Title: Protein abundance across five human breast cancer cell lines: BT20, HCC1937, MCF7, MDA-MB-415 and T47D

Unenriched whole-cell proteomes were measured from five human breast cancer cell lines, all of which express the FGF receptor FGFR2b. They span molecular subtypes: BT20 and HCC1937 are triple-negative, basal-like lines, while MCF7, T47D and MDA-MB-415 are luminal, hormone-receptor-positive lines. The aliquots were taken before the phosphopeptide enrichment that was the main focus of the study.

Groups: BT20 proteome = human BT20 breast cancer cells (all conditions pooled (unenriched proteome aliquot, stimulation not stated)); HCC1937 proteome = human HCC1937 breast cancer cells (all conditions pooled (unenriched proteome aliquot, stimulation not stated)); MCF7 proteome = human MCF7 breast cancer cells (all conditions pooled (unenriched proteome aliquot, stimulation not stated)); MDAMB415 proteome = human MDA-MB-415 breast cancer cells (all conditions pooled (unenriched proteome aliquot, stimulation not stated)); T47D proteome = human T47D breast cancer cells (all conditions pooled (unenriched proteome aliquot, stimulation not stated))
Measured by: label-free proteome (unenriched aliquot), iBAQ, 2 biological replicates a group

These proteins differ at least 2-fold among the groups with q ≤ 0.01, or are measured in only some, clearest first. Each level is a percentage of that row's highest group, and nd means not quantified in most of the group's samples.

gene	accession	description	BT20 proteome	HCC1937 proteome	MCF7 proteome	MDAMB415 proteome	T47D proteome
AKR1B10	O60218	Aldo-keto reductase family 1 member B10	100	2	<1	<1	<1
PLIN2	Q99541	Perilipin-2	nd	100	<1	nd	53
AKR1B1	P15121	Aldo-keto reductase family 1 member B1	100	24	<1	2	<1
S100A9	P06702	Protein S100-A9	100	2	<1	4	<1
LCP1	P13796	Plastin-2	100	58	<1	18	<1
KRT7	P08729	Keratin, type II cytoskeletal 7	100	36	<1	23	10
HSD17B1	P14061	17-beta-hydroxysteroid dehydrogenase type 1	100	<1	nd	nd	nd
S100A8	P05109	Protein S100-A8	100	<1	nd	3	<1
NAPRT	Q6XQN6	Nicotinate phosphoribosyltransferase	100	11	14	37	<1
TP53I3	Q53FA7	Quinone oxidoreductase PIG3	<1	26	<1	<1	100
DHRS2	Q13268	Dehydrogenase/reductase SDR family member 2, mitochondrial	100	1	1	<1	<1
S100A14	Q9HCY8	Protein S100-A14	33	43	3	100	<1
KYNU	Q16719	Kynureninase	4	25	100	<1	56
ALDH1A3	P47895	Retinaldehyde dehydrogenase 3	100	95	1	9	1
CES1	P23141	Liver carboxylesterase 1	100	2	<1	<1	1
ECHDC1	Q9NTX5	Ethylmalonyl-CoA decarboxylase	nd	nd	100	<1	<1
PDP1	Q9P0J1	[Pyruvate dehydrogenase [acetyl-transferring]]-phosphatase 1, mitochondrial	21	100	4	8	<1
CMC1	Q7Z7K0	COX assembly mitochondrial protein homolog	26	35	100	<1	62
PSMB8	P28062	Proteasome subunit beta type-8	100	58	1	57	8
LANCL2	Q9NS86	LanC-like protein 2	100	7	18	<1	12
TGM2	P21980	Protein-glutamine gamma-glutamyltransferase 2	<1	100	<1	8	4
NAF1	Q96HR8	H/ACA ribonucleoprotein complex non-core subunit NAF1	22	71	90	100	<1
NDRG1	Q92597	Protein NDRG1	1	100	9	8	4
PADI2	Q9Y2J8	Protein-arginine deiminase type-2	29	3	2	100	<1
ACOT13	Q9NPJ3	Acyl-coenzyme A thioesterase 13	1	63	27	54	100
SRI	P30626	Sorcin	100	38	48	26	<1
NQO1	P15559	NAD(P)H dehydrogenase [quinone] 1	18	24	4	100	1
ASS1	P00966	Argininosuccinate synthase	100	47	20	3	29
ANXA4	P09525	Annexin A4	100	<1	1	2	1
AKR1C3	P42330	Aldo-keto reductase family 1 member C3	100	60	3	55	1
ANXA1	P04083	Annexin A1	9	100	10	4	<1
L1CAM	P32004	Neural cell adhesion molecule L1	<1	nd	2	100	nd
ALDH2	P05091	Aldehyde dehydrogenase, mitochondrial	2	13	<1	100	23
LCN2	P80188	Neutrophil gelatinase-associated lipocalin	6	100	<1	3	2
BOD1L1	Q8NFC6	Biorientation of chromosomes in cell division protein 1-like 1	nd	nd	nd	<1	100
ESD	P10768	S-formylglutathione hydrolase	<1	51	78	42	100
FSCN1	Q16658	Fascin	<1	100	12	21	2
CPNE1	Q99829	Copine-1	100	22	5	6	1
CALB2	P22676	Calretinin	10	25	<1	100	nd
PDZK1/PDZK1P1	Q5T2W1	Na(+)/H(+) exchange regulatory cofactor NHE-RF3	2	18	1	<1	100
EGFR	P00533	Epidermal growth factor receptor	100	11	1	2	2
FBP1	P09467	Fructose-1,6-bisphosphatase 1	2	52	100	46	51
SSR3	Q9UNL2	Translocon-associated protein subunit gamma	1	64	1	nd	100
TYMP	P19971	Thymidine phosphorylase	12	1	nd	100	4
CD109	Q6YHK3	CD109 antigen	1	100	3	65	3
S100A6	P06703	Protein S100-A6	6	77	4	46	100
CRYM	Q14894	Ketimine reductase mu-crystallin	3	nd	1	100	nd
SEC14L2	O76054	SEC14-like protein 2	24	79	1	47	100
ME1	P48163	NADP-dependent malic enzyme	61	30	17	100	2
NGRN	Q9NPE2	Neugrin	nd	1	nd	nd	100
UGT1A6	P19224	UDP-glucuronosyltransferase 1A6	100	3	nd	2	2
RCN1	Q15293	Reticulocalbin-1	100	60	4	32	41
ARHGDIB	P52566	Rho GDP-dissociation inhibitor 2	nd	30	1	100	19
ANXA2/ANXA2P2	P07355	Annexin A2	100	3	4	3	4
PLS3	P13797	Plastin-3	100	24	2	56	7
NMES1	Q9C002	Normal mucosa of esophagus-specific gene 1 protein	4	100	11	63	1
ANXA6	P08133	Annexin A6	8	13	1	100	53
CHCHD2/CHCHD2P9	Q9Y6H1	Coiled-coil-helix-coiled-coil-helix domain-containing protein 2	100	6	2	6	nd
TNFAIP2	Q03169	Tumor necrosis factor alpha-induced protein 2	32	100	2	2	6
LGALS1	P09382	Galectin-1	31	100	3	27	48
RPS6KB1	P23443	Ribosomal protein S6 kinase beta-1	2	1	100	3	31
STARD10	Q9Y365	START domain-containing protein 10	3	11	100	94	20
ANPEP	P15144	Aminopeptidase N	6	100	3	2	1
CT45A2/CT45A9/CT45A8/…	Q5DJT8	Cancer/testis antigen family 45 member A2	100	5	1	2	10
CNN3	Q15417	Calponin-3	14	56	2	20	100
SDF2	Q99470	Stromal cell-derived factor 2	49	100	11	3	87
SULT1A1	P50225	Sulfotransferase 1A1	100	20	4	16	14
PSAT1	Q9Y617	Phosphoserine aminotransferase	30	100	2	21	24
ITGA6	P23229	Integrin alpha-6	22	100	2	82	9
S100A4	P26447	Protein S100-A4	2	53	24	77	100
CRYZ	Q08257	Quinone oxidoreductase	2	60	50	36	100
ANXA5	P08758	Annexin A5	100	3	5	4	8
PHGDH	O43175	D-3-phosphoglycerate dehydrogenase	100	16	4	16	19
MTAP	Q13126	S-methyl-5'-thioadenosine phosphorylase	86	100	2	31	41
RRM2	P31350	Ribonucleoside-diphosphate reductase subunit M2	95	16	54	100	2
EPHX1	P07099	Epoxide hydrolase 1	100	42	4	14	17
ALDH16A1	Q8IZ83	Aldehyde dehydrogenase family 16 member A1	100	2	41	28	5
PBXIP1	Q96AQ6	Pre-B-cell leukemia transcription factor-interacting protein 1	100	2	40	3	9
DPCD	Q9BVM2	Protein DPCD	nd	49	2	3	100
PFKM	P08237	ATP-dependent 6-phosphofructokinase, muscle type	4	89	63	77	100
MX1	P20591	Interferon-induced GTP-binding protein Mx1	7	27	3	100	4
HSD17B4	P51659	Peroxisomal multifunctional enzyme type 2	2	33	27	100	29
PTGR1	Q14914	Prostaglandin reductase 1	100	44	10	4	58
PDAP1	Q13442	28 kDa heat- and acid-stable phosphoprotein	45	47	32	3	100
REEP6	Q96HR9	Receptor expression-enhancing protein 6	100	13	23	2	5
CAPN2	P17655	Calpain-2 catalytic subunit	100	53	7	54	3
SULT2B1	O00204	Sulfotransferase 2B1	100	14	85	3	34
AKR1A1	P14550	Aldo-keto reductase family 1 member A1	100	22	5	26	14
HLA-A	P04439	HLA class I histocompatibility antigen, A alpha chain	9	100	9	44	2
TATDN1	Q6P1N9	Deoxyribonuclease TATDN1	4	50	65	5	100
TOLLIP	Q9H0E2	Toll-interacting protein	100	10	11	27	3
PARP14	Q460N5	Protein mono-ADP-ribosyltransferase PARP14	10	10	2	100	5
MYEF2	Q9P2K5	Myelin expression factor 2	3	60	7	5	100
RARRES1	P49788	Retinoic acid receptor responder protein 1	8	100	nd	3	nd
TARS2	Q9BW92	Threonine--tRNA ligase, mitochondrial	49	2	100	40	15
ASPH	Q12797	Aspartyl/asparaginyl beta-hydroxylase	83	60	4	100	9
SCIN	Q9Y6U3	Scinderin	3	11	nd	100	10
GOSR1	O95249	Golgi SNAP receptor complex member 1	48	72	4	22	100
AKR7A3	O95154	Aldo-keto reductase family 7 member A3	3	nd	nd	100	nd
TNS3	Q68CZ2	Tensin-3	100	3	3	3	4
H1-5	P16401	Histone H1.5	100	10	22	7	4
NAE1	Q13564	NEDD8-activating enzyme E1 regulatory subunit	100	31	3	18	34
SPINT1	O43278	Kunitz-type protease inhibitor 1	4	43	5	9	100
ACADM	P11310	Medium-chain specific acyl-CoA dehydrogenase, mitochondrial	56	23	4	100	13
CUTA	O60888	Protein CutA	59	82	95	100	4
GSTM2	P28161	Glutathione S-transferase Mu 2	4	33	nd	100	34
LACTB2	Q53H82	Endoribonuclease LACTB2	4	77	24	8	100
OAT	P04181	Ornithine aminotransferase, mitochondrial	11	52	5	100	11
EPB41L1	Q9H4G0	Band 4.1-like protein 1	100	51	4	49	12
RALY	Q9UKM9	RNA-binding protein Raly	100	7	40	67	9
PADI3	Q9ULW8	Protein-arginine deiminase type-3	8	78	3	100	70
G6PD	P11413	Glucose-6-phosphate 1-dehydrogenase	100	5	33	24	3
NELFB	Q8WX92	Negative elongation factor B	78	3	70	35	100
UBXN7	O94888	UBX domain-containing protein 7	13	72	26	4	100
NNT	Q13423	NAD(P) transhydrogenase, mitochondrial	5	100	32	14	93
UBB	B4DV12	Ubiquitin-60S ribosomal protein L40	5	29	5	10	100
SOD2	P04179	Superoxide dismutase [Mn], mitochondrial	41	99	13	100	7
MVP	Q14764	Major vault protein	58	55	12	100	5
NEK9	Q8TD19	Serine/threonine-protein kinase Nek9	40	100	4	52	91
CPT1A	P50416	Carnitine O-palmitoyltransferase 1, liver isoform	5	5	8	100	7
TUBA4A	P68366	Tubulin alpha-4A chain	100	15	4	20	4
SLC2A1	P11166	Solute carrier family 2, facilitated glucose transporter member 1	35	32	14	100	5
PYGB	P11216	Glycogen phosphorylase, brain form	8	99	100	66	67
KRT8	P05787	Keratin, type II cytoskeletal 8	32	32	100	6	75
SSNA1	O43805	Microtubule nucleation factor SSNA1	11	79	8	5	100
LSM3	P62310	U6 snRNA-associated Sm-like protein LSm3	15	29	42	100	4
GCSH	P23434	Glycine cleavage system H protein, mitochondrial	100	22	24	5	24
SEC23IP	Q9Y6Y8	SEC23-interacting protein	18	7	42	100	4
COTL1	Q14019	Coactosin-like protein	100	52	6	5	16
KRT18	P05783	Keratin, type I cytoskeletal 18	30	16	100	5	21
GLUL	P15104	Glutamine synthetase	17	29	5	100	22
GPD1L	Q8N335	Glycerol-3-phosphate dehydrogenase 1-like protein	6	38	83	7	100
TUBB6	Q9BUF5	Tubulin beta-6 chain	6	100	60	35	99
SPC24	Q8NBT2	Kinetochore protein Spc24	5	63	77	100	44
RIDA	P52758	2-iminobutanoate/2-iminopropanoate deaminase	6	100	64	7	66
NUBPL	Q8TB37	Iron-sulfur cluster transfer protein NUBPL	nd	5	nd	nd	100
CISD1	Q9NZ45	CDGSH iron-sulfur domain-containing protein 1	6	43	35	64	100
COASY	Q13057	Bifunctional coenzyme A synthase	18	38	6	81	100
MRPL24	Q96A35	Large ribosomal subunit protein uL24m	60	51	nd	6	100
AK1	P00568	Adenylate kinase isoenzyme 1	7	68	11	31	100
PSPH	P78330	Phosphoserine phosphatase	100	16	6	6	19
PLOD2	O00469	Procollagen-lysine,2-oxoglutarate 5-dioxygenase 2	5	100	49	30	67
CRABP2	P29373	Cellular retinoic acid-binding protein 2	8	82	42	24	100
CCNB1	P14635	G2/mitotic-specific cyclin-B1	100	31	83	59	7
FAH	P16930	Fumarylacetoacetase	27	16	7	100	14
IDH1	O75874	Isocitrate dehydrogenase [NADP] cytoplasmic	100	31	12	20	8
NRAS	P01111	GTPase NRas	27	30	100	7	27
SH3BGRL	O75368	Adapter SH3BGRL	7	12	74	100	19
SORD	Q00796	Sorbitol dehydrogenase	7	75	100	43	59
FAM114A1	Q8IWE2	Protein NOXP20	45	46	7	100	34
CHORDC1	Q9UHD1	Cysteine and histidine-rich domain-containing protein 1	14	85	9	23	100
CAPG	P40121	Macrophage-capping protein	8	100	41	91	38
C11orf54	Q9H0W9	Ester hydrolase C11orf54	66	86	8	39	100
ACAA1	P09110	3-ketoacyl-CoA thiolase, peroxisomal	97	9	100	96	20
PGM1	P36871	Phosphoglucomutase-1	62	100	8	7	58
KLC1	Q07866	Kinesin light chain 1	8	36	100	29	48
HEXA	P06865	Beta-hexosaminidase subunit alpha	62	9	100	91	18
GRK2	P25098	Beta-adrenergic receptor kinase 1	12	12	32	100	8
MUC1	P15941	Mucin-1	26	47	8	35	100
OPA1	O60313	Dynamin-like GTPase OPA1, mitochondrial	10	100	30	33	93
CNP	P09543	2',3'-cyclic-nucleotide 3'-phosphodiesterase	94	36	11	8	100
ALDH7A1	P49419	Alpha-aminoadipic semialdehyde dehydrogenase	9	100	36	60	96
CAT	P04040	Catalase	100	47	18	12	27
ALDH3A2	P51648	Aldehyde dehydrogenase family 3 member A2	100	60	13	12	29
HDGF	P51858	Hepatoma-derived growth factor	56	71	64	13	100
HSBP1	O75506	Heat shock factor-binding protein 1	22	36	58	13	100
SQOR	Q9Y6N5	Sulfide:quinone oxidoreductase, mitochondrial	69	100	12	65	51
AK4	P27144	Adenylate kinase 4, mitochondrial	46	100	52	10	77
LYPLA1	O75608	Acyl-protein thioesterase 1	59	96	48	12	100
SUMF2	Q8NBJ7	Inactive C-alpha-formylglycine-generating enzyme 2	100	18	12	15	50
ABHD14B	Q96IU4	Putative protein-lysine deacylase ABHD14B	19	100	13	32	94
HSPB1	P04792	Heat shock protein beta-1	39	18	100	13	39
DBI	P07108	Acyl-CoA-binding protein	70	59	54	13	100
VAT1	Q99536	Synaptic vesicle membrane protein VAT-1 homolog	14	97	37	100	64
EIF4A2	Q14240	Eukaryotic initiation factor 4A-II	69	91	16	15	100
DLG1	Q12959	Disks large homolog 1	16	100	18	13	100
NPEPPS	P55786	Puromycin-sensitive aminopeptidase	16	49	35	14	100
GSS	P48637	Glutathione synthetase	100	24	16	14	49
VAPB	O95292	Vesicle-associated membrane protein-associated protein B/C	91	77	100	17	86
TXNRD1	Q16881	Thioredoxin reductase 1, cytoplasmic	100	41	55	16	18
FH	P07954	Fumarate hydratase, mitochondrial	100	88	19	33	72
PAK2	Q13177	Serine/threonine-protein kinase PAK 2	18	62	38	20	100
RPS27	P42677	Small ribosomal subunit protein eS27	25	100	23	16	92
CLIC4	Q9Y696	Chloride intracellular channel protein 4	72	84	58	17	100
NAGK	Q9UJ70	N-acetyl-D-glucosamine kinase	100	21	77	73	17
TFRC	P02786	Transferrin receptor protein 1	34	69	23	20	100
NAXE	Q8NCW5	NAD(P)H-hydrate epimerase	48	76	39	24	100

The two basal-like lines, BT20 and HCC1937, share high levels of ALDH1A3 and plastin-2 (LCP1). HCC1937 is highest for transglutaminase 2, annexin A1 and integrin alpha-6. BT20 stands out for aldo-keto reductases AKR1B10 and AKR1B1, the S100A8/S100A9 pair, keratin 7, CES1 and annexin A4.